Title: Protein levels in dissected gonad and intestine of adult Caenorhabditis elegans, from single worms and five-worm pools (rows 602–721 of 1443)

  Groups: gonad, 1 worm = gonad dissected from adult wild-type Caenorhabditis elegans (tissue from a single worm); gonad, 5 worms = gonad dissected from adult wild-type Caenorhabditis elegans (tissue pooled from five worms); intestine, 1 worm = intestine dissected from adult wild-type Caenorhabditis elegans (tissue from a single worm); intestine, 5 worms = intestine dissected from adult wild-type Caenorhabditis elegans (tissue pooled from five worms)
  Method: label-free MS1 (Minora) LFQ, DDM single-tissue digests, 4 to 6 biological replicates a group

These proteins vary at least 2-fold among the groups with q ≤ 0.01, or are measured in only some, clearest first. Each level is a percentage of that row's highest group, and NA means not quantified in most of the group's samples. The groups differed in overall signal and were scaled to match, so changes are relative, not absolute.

Splicing factor 3B subunit 4 (sap-49) [Q09442]: gonad, 1 worm = 94, gonad, 5 worms = 100, intestine, 1 worm = NA, intestine, 5 worms = 14; RRP15-like protein (F53E10.6) [P91318]: gonad, 1 worm = 98, gonad, 5 worms = 100, intestine, 1 worm = 15, intestine, 5 worms = 38; AAA domain-containing protein (CELE_F56F11.4) [Q8MXF1]: gonad, 1 worm = 76, gonad, 5 worms = 100, intestine, 1 worm = NA, intestine, 5 worms = 7; Small ribosomal subunit protein uS5m (mrps-5) [Q93425]: gonad, 1 worm = 75, gonad, 5 worms = 100, intestine, 1 worm = 17, intestine, 5 worms = 62; RNA helicase (ddx-17) [Q9XUW5]: gonad, 1 worm = 100, gonad, 5 worms = 88, intestine, 1 worm = 25, intestine, 5 worms = 30; Nicalin (nra-2) [A5JYX8]: gonad, 1 worm = 22, gonad, 5 worms = 27, intestine, 1 worm = 100, intestine, 5 worms = 92; NADH dehydrogenase [ubiquinone] 1 alpha subcomplex assembly factor 3 (nuaf-3) [Q93931]: gonad, 1 worm = 11, gonad, 5 worms = 75, intestine, 1 worm = 34, intestine, 5 worms = 100; Regulator of chromosome condensation (ran-3) [Q18211]: gonad, 1 worm = 100, gonad, 5 worms = 96, intestine, 1 worm = 20, intestine, 5 worms = 31; SHSP domain-containing protein (hsp-17) [Q20660]: gonad, 1 worm = 47, gonad, 5 worms = 12, intestine, 1 worm = 100, intestine, 5 worms = 46; Actin-2 (act-2) [P10984]: gonad, 1 worm = 100, gonad, 5 worms = 66, intestine, 1 worm = 13, intestine, 5 worms = 11; BCAS3 domain-containing protein (CELE_F56C9.10) [A0A486WY26]: gonad, 1 worm = NA, gonad, 5 worms = 6, intestine, 1 worm = NA, intestine, 5 worms = 100; Protein LTV1 homolog (T23D8.3) [O02327]: gonad, 1 worm = 85, gonad, 5 worms = 100, intestine, 1 worm = NA, intestine, 5 worms = 13; Dynein regulatory complex subunit 4 (CELE_Y18D10A.11) [Q9XW20]: gonad, 1 worm = 80, gonad, 5 worms = 100, intestine, 1 worm = NA, intestine, 5 worms = 11; Uncharacterized protein (CELE_R07E5.7) [Q21821]: gonad, 1 worm = 19, gonad, 5 worms = 14, intestine, 1 worm = 100, intestine, 5 worms = 93; Ubiquitin-like modifier-activating enzyme 5 (uba-5) [P91430]: gonad, 1 worm = 8, gonad, 5 worms = 39, intestine, 1 worm = 45, intestine, 5 worms = 100; Methyltranfer_dom domain-containing protein (C01B10.8) [Q17539]: gonad, 1 worm = 43, gonad, 5 worms = 100, intestine, 1 worm = 6, intestine, 5 worms = 22; Probable mitochondrial pyruvate carrier 2 (mpc-2) [O01578]: gonad, 1 worm = 21, gonad, 5 worms = 19, intestine, 1 worm = 100, intestine, 5 worms = 86; UDP-N-acetylglucosamine/UDP-N-acetylgalactosamine transporter nstp-4 (nstp-4) [O16658]: gonad, 1 worm = NA, gonad, 5 worms = 7, intestine, 1 worm = 100, intestine, 5 worms = 17; J domain-containing protein (dnj-29) [Q9U1V9]: gonad, 1 worm = 12, gonad, 5 worms = 22, intestine, 1 worm = 70, intestine, 5 worms = 100; Tropomyosin isoforms a/b/d/f (lev-11) [Q22866]: gonad, 1 worm = 59, gonad, 5 worms = 100, intestine, 1 worm = 10, intestine, 5 worms = 34; Protein CLASP-2 (cls-2) [P32744]: gonad, 1 worm = 26, gonad, 5 worms = 100, intestine, 1 worm = NA, intestine, 5 worms = 10; WD repeat-containing protein 74 (CELE_T06E6.1) [O45757]: gonad, 1 worm = 88, gonad, 5 worms = 100, intestine, 1 worm = NA, intestine, 5 worms = 10; 30S ribosomal protein S15 (CELE_M02H5.8) [A0A0K3AVS5]: gonad, 1 worm = 23, gonad, 5 worms = 11, intestine, 1 worm = 100, intestine, 5 worms = 27; RuvB-like 2 (ruvb-2) [Q9GZH2]: gonad, 1 worm = 93, gonad, 5 worms = 100, intestine, 1 worm = 13, intestine, 5 worms = 27; peptide-methionine (S)-S-oxide reductase (msra-1) [O02089]: gonad, 1 worm = 32, gonad, 5 worms = 15, intestine, 1 worm = 100, intestine, 5 worms = 27; Tubulin alpha chain (tba-4) [G5EDD4]: gonad, 1 worm = 25, gonad, 5 worms = 17, intestine, 1 worm = 100, intestine, 5 worms = 73.
KH domain-containing protein akap-1 (akap-1) [Q09285]: gonad, 1 worm = 100, gonad, 5 worms = 95, intestine, 1 worm = 24, intestine, 5 worms = 42; Alcohol/Ribitol Dehydrogenase family (ard-1) [Q19102]: gonad, 1 worm = 28, gonad, 5 worms = 25, intestine, 1 worm = 100, intestine, 5 worms = 92; Apolipoprotein L3-like (CELE_F07F6.8) [Q8WQF7]: gonad, 1 worm = NA, gonad, 5 worms = 7, intestine, 1 worm = 100, intestine, 5 worms = 30; T-complex protein 1 subunit epsilon (cct-5) [P47209]: gonad, 1 worm = 95, gonad, 5 worms = 100, intestine, 1 worm = 26, intestine, 5 worms = 32; Troponin T (mup-2) [Q27371]: gonad, 1 worm = 82, gonad, 5 worms = 100, intestine, 1 worm = NA, intestine, 5 worms = 10; Late endosomal/lysosomal adaptor, Mapk (MAPK) and mToR (MTOR) activator homolog (lmtr-3) [Q8WQG5]: gonad, 1 worm = NA, gonad, 5 worms = 17, intestine, 1 worm = 87, intestine, 5 worms = 100; RRM domain-containing protein (rsp-8) [Q9XTZ2]: gonad, 1 worm = 100, gonad, 5 worms = 92, intestine, 1 worm = 19, intestine, 5 worms = 27; ATPase inhibitor mai-2, mitochondrial (mai-2) [O44441]: gonad, 1 worm = 21, gonad, 5 worms = 29, intestine, 1 worm = 76, intestine, 5 worms = 100; Ground-like domain-containing protein (grd-3) [Q9TYW7]: gonad, 1 worm = 16, gonad, 5 worms = 4, intestine, 1 worm = 100, intestine, 5 worms = NA; Serine/threonine-protein kinase RIO2 (riok-2) [Q95Q34]: gonad, 1 worm = 46, gonad, 5 worms = 100, intestine, 1 worm = NA, intestine, 5 worms = 10; Acetyl-CoA acetyltransferase homolog, mitochondrial (kat-1) [Q22100]: gonad, 1 worm = 28, gonad, 5 worms = 38, intestine, 1 worm = 90, intestine, 5 worms = 100; RNA exonuclease 4 (CELE_Y17G7B.12) [Q9XXI3]: gonad, 1 worm = 58, gonad, 5 worms = 100, intestine, 1 worm = NA, intestine, 5 worms = 9; Growth arrest and DNA damage-inducible proteins-interacting protein 1 (CELE_K07A1.10) [P90915]: gonad, 1 worm = 90, gonad, 5 worms = 100, intestine, 1 worm = 14, intestine, 5 worms = 47; Late endosomal/lysosomal adaptor and MAPK and MTOR activator 5 (lmtr-5) [O17268]: gonad, 1 worm = 5, gonad, 5 worms = 27, intestine, 1 worm = 33, intestine, 5 worms = 100; Sas10 domain-containing protein (CELE_T01B7.5) [Q22046]: gonad, 1 worm = 100, gonad, 5 worms = 81, intestine, 1 worm = NA, intestine, 5 worms = 17; CCHC-type domain-containing protein (CELE_F07E5.5) [P91223]: gonad, 1 worm = 78, gonad, 5 worms = 100, intestine, 1 worm = NA, intestine, 5 worms = 18; arginine kinase (CELE_W10C8.5) [O45011]: gonad, 1 worm = 27, gonad, 5 worms = 19, intestine, 1 worm = 100, intestine, 5 worms = 94; Mitochondrial Ribosomal Protein, Large (mrpl-38) [Q9BL86]: gonad, 1 worm = 100, gonad, 5 worms = 85, intestine, 1 worm = 15, intestine, 5 worms = 50; Mitotic checkpoint protein bub-3 (bub-3) [Q9XWH0]: gonad, 1 worm = 83, gonad, 5 worms = 100, intestine, 1 worm = 17, intestine, 5 worms = 22; GYF domain-containing protein gyf-1 (gyf-1) [Q09237]: gonad, 1 worm = 100, gonad, 5 worms = 97, intestine, 1 worm = 24, intestine, 5 worms = 49; MFS domain-containing protein (mct-6) [O17328]: gonad, 1 worm = 23, gonad, 5 worms = 18, intestine, 1 worm = 88, intestine, 5 worms = 100; DUF4309 domain-containing protein (C18A11.3) [Q18068]: gonad, 1 worm = NA, gonad, 5 worms = NA, intestine, 1 worm = 100, intestine, 5 worms = 13; Prion-like-(Q/N-rich)-domain-bearing protein (pqn-53) [Q21793]: gonad, 1 worm = 80, gonad, 5 worms = 100, intestine, 1 worm = NA, intestine, 5 worms = 12; Histidine-rich glycoprotein-like (CELE_Y39B6A.1) [Q9NES7]: gonad, 1 worm = NA, gonad, 5 worms = NA, intestine, 1 worm = 100, intestine, 5 worms = 22; Myosin-3 (myo-3) [P12844]: gonad, 1 worm = 9, gonad, 5 worms = 100, intestine, 1 worm = NA, intestine, 5 worms = NA; Acyl CoA DeHydrogenase (acdh-12) [Q19057]: gonad, 1 worm = 17, gonad, 5 worms = 21, intestine, 1 worm = 100, intestine, 5 worms = 87.
RNA-splicing ligase RtcB homolog (rtcb-1) [P90838]: gonad, 1 worm = NA, gonad, 5 worms = 100, intestine, 1 worm = NA, intestine, 5 worms = 12; COenzyme Q (Ubiquinone) biosynthesis (coq-1) [P91093]: gonad, 1 worm = NA, gonad, 5 worms = 7, intestine, 1 worm = 39, intestine, 5 worms = 100; formate--tetrahydrofolate ligase (CELE_K07E3.4) [Q21284]: gonad, 1 worm = 18, gonad, 5 worms = 12, intestine, 1 worm = 100, intestine, 5 worms = 75; PX domain-containing protein (snx-1) [Q9GYJ9]: gonad, 1 worm = 8, gonad, 5 worms = 17, intestine, 1 worm = 100, intestine, 5 worms = 50; BolA-like protein 3 (CELE_Y105E8A.11) [Q9NEY7]: gonad, 1 worm = 14, gonad, 5 worms = 23, intestine, 1 worm = 47, intestine, 5 worms = 100; Gastrulation defective protein 1 (gad-1) [O16519]: gonad, 1 worm = 19, gonad, 5 worms = 100, intestine, 1 worm = NA, intestine, 5 worms = 10; 2-oxoacid_dh domain-containing protein (dlat-2) [O45279]: gonad, 1 worm = 17, gonad, 5 worms = 15, intestine, 1 worm = 30, intestine, 5 worms = 100; Probable amino acid transporter skat-1 (skat-1) [P34479]: gonad, 1 worm = NA, gonad, 5 worms = 11, intestine, 1 worm = NA, intestine, 5 worms = 100; Mitochondrial Ribosomal Protein, Small (mrps-26) [Q95QS3]: gonad, 1 worm = 95, gonad, 5 worms = 100, intestine, 1 worm = 15, intestine, 5 worms = 46; Major sperm protein (vpr-1) [O44782]: gonad, 1 worm = 26, gonad, 5 worms = 25, intestine, 1 worm = 78, intestine, 5 worms = 100; Probable U6 snRNA-associated Sm-like protein LSm4 (lsm-4) [Q19952]: gonad, 1 worm = 83, gonad, 5 worms = 100, intestine, 1 worm = 14, intestine, 5 worms = 16; Female germline-specific tumor suppressor gld-1 (gld-1) [Q17339]: gonad, 1 worm = 99, gonad, 5 worms = 100, intestine, 1 worm = NA, intestine, 5 worms = 16; Galectin (lec-9) [G5EC10]: gonad, 1 worm = 41, gonad, 5 worms = 10, intestine, 1 worm = 100, intestine, 5 worms = 32; Non-specific lipid-transfer protein-like 2 (daf-22) [G5EDP2]: gonad, 1 worm = 17, gonad, 5 worms = 12, intestine, 1 worm = 92, intestine, 5 worms = 100; HABP4_PAI-RBP1 domain-containing protein (vig-1) [H2KYR1]: gonad, 1 worm = 100, gonad, 5 worms = 93, intestine, 1 worm = 28, intestine, 5 worms = 41; Peptidyl-prolyl cis-trans isomerase (pinn-1) [Q9N492]: gonad, 1 worm = 75, gonad, 5 worms = 100, intestine, 1 worm = 18, intestine, 5 worms = 13; Enoyl-CoA Hydratase (ech-1.2) [Q9GYT0]: gonad, 1 worm = 28, gonad, 5 worms = 30, intestine, 1 worm = 100, intestine, 5 worms = 77; T-complex protein 1 subunit theta (cct-8) [Q9N358]: gonad, 1 worm = 88, gonad, 5 worms = 100, intestine, 1 worm = 28, intestine, 5 worms = 33; Peptidase S1 domain-containing protein (CELE_F48E3.4) [Q9GPA1]: gonad, 1 worm = 53, gonad, 5 worms = 100, intestine, 1 worm = 47, intestine, 5 worms = 7; THaumatiN family (thn-2) [Q19876]: gonad, 1 worm = NA, gonad, 5 worms = 12, intestine, 1 worm = 87, intestine, 5 worms = 100; Lamin-1 (lmn-1) [Q21443]: gonad, 1 worm = 100, gonad, 5 worms = 97, intestine, 1 worm = 24, intestine, 5 worms = 44; Odorant response abnormal protein 4 (odr-4) [Q8I7F8]: gonad, 1 worm = 17, gonad, 5 worms = 36, intestine, 1 worm = 91, intestine, 5 worms = 100; Glutamate dehydrogenase (gdh-1) [Q23621]: gonad, 1 worm = 28, gonad, 5 worms = 21, intestine, 1 worm = 100, intestine, 5 worms = 93; Prion-like (glutamine/asparagine-rich) domain bearing protein pqn-59 (pqn-59) [O61708]: gonad, 1 worm = 100, gonad, 5 worms = 99, intestine, 1 worm = 28, intestine, 5 worms = 35; RPA_C domain-containing protein (rpa-2) [Q95Y97]: gonad, 1 worm = 68, gonad, 5 worms = 100, intestine, 1 worm = NA, intestine, 5 worms = 10; DNA-directed RNA polymerase II subunit rpb-9 (rpb-9) [Q965S0]: gonad, 1 worm = 74, gonad, 5 worms = 100, intestine, 1 worm = NA, intestine, 5 worms = 12.
AATF homolog (aatf-1) [Q9GUM5]: gonad, 1 worm = 81, gonad, 5 worms = 100, intestine, 1 worm = NA, intestine, 5 worms = 16; t-SNARE coiled-coil homology domain-containing protein (syx-7) [O62236]: gonad, 1 worm = NA, gonad, 5 worms = 9, intestine, 1 worm = 94, intestine, 5 worms = 100; Uncharacterized protein (CELE_W04C9.4) [Q9TZE4]: gonad, 1 worm = 54, gonad, 5 worms = 100, intestine, 1 worm = 37, intestine, 5 worms = 9; Mitochondrial 2-oxoglutarate/malate carrier protein (misc-1) [P90992]: gonad, 1 worm = 18, gonad, 5 worms = 31, intestine, 1 worm = 74, intestine, 5 worms = 100; Growth hormone-inducible transmembrane protein (CELE_K11H12.8) [P91373]: gonad, 1 worm = 50, gonad, 5 worms = 100, intestine, 1 worm = 8, intestine, 5 worms = 19; Protein isy-1 (isy-1) [Q20716]: gonad, 1 worm = 100, gonad, 5 worms = 79, intestine, 1 worm = NA, intestine, 5 worms = 14; Eukaryotic translation initiation factor 5A-1 (iff-1) [P34563]: gonad, 1 worm = 80, gonad, 5 worms = 100, intestine, 1 worm = 16, intestine, 5 worms = 47; Activator of basal transcription 1 (CELE_F57B10.8) [O44734]: gonad, 1 worm = 57, gonad, 5 worms = 100, intestine, 1 worm = NA, intestine, 5 worms = 7; Vacuolar ATPase assembly protein VMA22 (CELE_F02E9.1) [O01314]: gonad, 1 worm = NA, gonad, 5 worms = 15, intestine, 1 worm = 55, intestine, 5 worms = 100; Probable DNA-directed RNA polymerases I and III subunit RPAC2 (rpac-19) [P34476]: gonad, 1 worm = 100, gonad, 5 worms = 78, intestine, 1 worm = 20, intestine, 5 worms = 35; SYF pre-mRNA splicing factor homolog (syf-3) [A9D4S6]: gonad, 1 worm = 100, gonad, 5 worms = 91, intestine, 1 worm = NA, intestine, 5 worms = 12; PUD1_2 domain-containing protein (pud-4) [M1ZJ62]: gonad, 1 worm = 10, gonad, 5 worms = 10, intestine, 1 worm = 41, intestine, 5 worms = 100; Myb-binding protein 1A-like protein (CELE_R02F2.7) [Q21649]: gonad, 1 worm = 100, gonad, 5 worms = 76, intestine, 1 worm = NA, intestine, 5 worms = 17; Cytochrome b-c1 complex subunit 7 (CELE_T02H6.11) [Q9N5E4]: gonad, 1 worm = 25, gonad, 5 worms = 24, intestine, 1 worm = 80, intestine, 5 worms = 100; RPOLD domain-containing protein (rpb-3) [Q93338]: gonad, 1 worm = 77, gonad, 5 worms = 100, intestine, 1 worm = NA, intestine, 5 worms = 13; Skp1-related protein (skr-3) [G5EE67]: gonad, 1 worm = 16, gonad, 5 worms = 18, intestine, 1 worm = 100, intestine, 5 worms = 45; COP9 signalosome complex subunit 6 (csn-6) [Q95PZ0]: gonad, 1 worm = 28, gonad, 5 worms = 100, intestine, 1 worm = 11, intestine, 5 worms = 17; NopRA1 domain-containing protein (CELE_T05H4.10) [O16515]: gonad, 1 worm = 93, gonad, 5 worms = 100, intestine, 1 worm = NA, intestine, 5 worms = 12; 39S ribosomal protein L9, mitochondrial (mrpl-9) [Q95X39]: gonad, 1 worm = 91, gonad, 5 worms = 100, intestine, 1 worm = 19, intestine, 5 worms = 64; Isovaleryl-CoA dehydrogenase, mitochondrial (ivd-1) [G5EEH6]: gonad, 1 worm = 25, gonad, 5 worms = 25, intestine, 1 worm = 100, intestine, 5 worms = 87; Ribonucleases P/MRP protein subunit popl-1 (popl-1) [Q11188]: gonad, 1 worm = 12, gonad, 5 worms = 100, intestine, 1 worm = NA, intestine, 5 worms = NA; Cullin-3 (cul-3) [Q17391]: gonad, 1 worm = 66, gonad, 5 worms = 100, intestine, 1 worm = NA, intestine, 5 worms = 7; DNA-directed RNA polymerase II subunit RPB7 (rpb-7) [Q9N3C9]: gonad, 1 worm = 100, gonad, 5 worms = 68, intestine, 1 worm = NA, intestine, 5 worms = 10; Protein disulfide-isomerase 2 (pdi-2) [Q17770]: gonad, 1 worm = 31, gonad, 5 worms = 22, intestine, 1 worm = 100, intestine, 5 worms = 96; Signal recognition particle 14 kDa protein (CELE_F25G6.9) [O16928]: gonad, 1 worm = 15, gonad, 5 worms = 100, intestine, 1 worm = NA, intestine, 5 worms = NA; Uncharacterized protein F37A4.1 (F37A4.1) [P41879]: gonad, 1 worm = NA, gonad, 5 worms = 9, intestine, 1 worm = 58, intestine, 5 worms = 100.
CTCHY-type domain-containing protein (CELE_F33A8.4) [O62214]: gonad, 1 worm = 74, gonad, 5 worms = 100, intestine, 1 worm = NA, intestine, 5 worms = 11; Putative transcription elongation factor S-II (T24H10.1) [P52652]: gonad, 1 worm = 87, gonad, 5 worms = 100, intestine, 1 worm = 12, intestine, 5 worms = 30; Intramembrane protease 2 (imp-2) [P49049]: gonad, 1 worm = 16, gonad, 5 worms = 28, intestine, 1 worm = 100, intestine, 5 worms = 74; MRP-S28 domain-containing protein (mrps-35) [Q9NEI6]: gonad, 1 worm = 87, gonad, 5 worms = 100, intestine, 1 worm = 11, intestine, 5 worms = 77; COesterase domain-containing protein (cest-4) [O45083]: gonad, 1 worm = NA, gonad, 5 worms = 12, intestine, 1 worm = 100, intestine, 5 worms = 64; Facilitated glucose transporter protein 1 (fgt-1) [O44827]: gonad, 1 worm = 19, gonad, 5 worms = 20, intestine, 1 worm = 100, intestine, 5 worms = 80; Ribosomal RNA small subunit methyltransferase nep-1 (emg-1) [Q9XX15]: gonad, 1 worm = 100, gonad, 5 worms = 94, intestine, 1 worm = NA, intestine, 5 worms = 22; Microtubule End Binding Protein (ebp-1) [Q9GRZ1]: gonad, 1 worm = NA, gonad, 5 worms = 22, intestine, 1 worm = 68, intestine, 5 worms = 100; T-complex protein 1 subunit beta (cct-2) [P47207]: gonad, 1 worm = 95, gonad, 5 worms = 100, intestine, 1 worm = 32, intestine, 5 worms = 34; DUF5110 domain-containing protein (aagr-3) [Q20239]: gonad, 1 worm = 28, gonad, 5 worms = 23, intestine, 1 worm = 100, intestine, 5 worms = 86; AP complex subunit beta (apb-1) [Q9N4F3]: gonad, 1 worm = 14, gonad, 5 worms = 37, intestine, 1 worm = 88, intestine, 5 worms = 100; Cytochrome c oxidase subunit 2 (ctc-2) [P24894]: gonad, 1 worm = 31, gonad, 5 worms = 27, intestine, 1 worm = 100, intestine, 5 worms = 99; MeValonate Kinase (mvk-1) [A0A8S4QB65]: gonad, 1 worm = 17, gonad, 5 worms = 40, intestine, 1 worm = 48, intestine, 5 worms = 100; Signal peptidase complex subunit 3 (spcs-3) [P34525]: gonad, 1 worm = 24, gonad, 5 worms = 25, intestine, 1 worm = 100, intestine, 5 worms = 88; rRNA biogenesis protein RRP36 (CELE_T22H9.1) [Q8MNX1]: gonad, 1 worm = 87, gonad, 5 worms = 100, intestine, 1 worm = NA, intestine, 5 worms = 12; RRM domain-containing protein (rbm-3.2) [O45713]: gonad, 1 worm = 100, gonad, 5 worms = 100, intestine, 1 worm = 23, intestine, 5 worms = 32.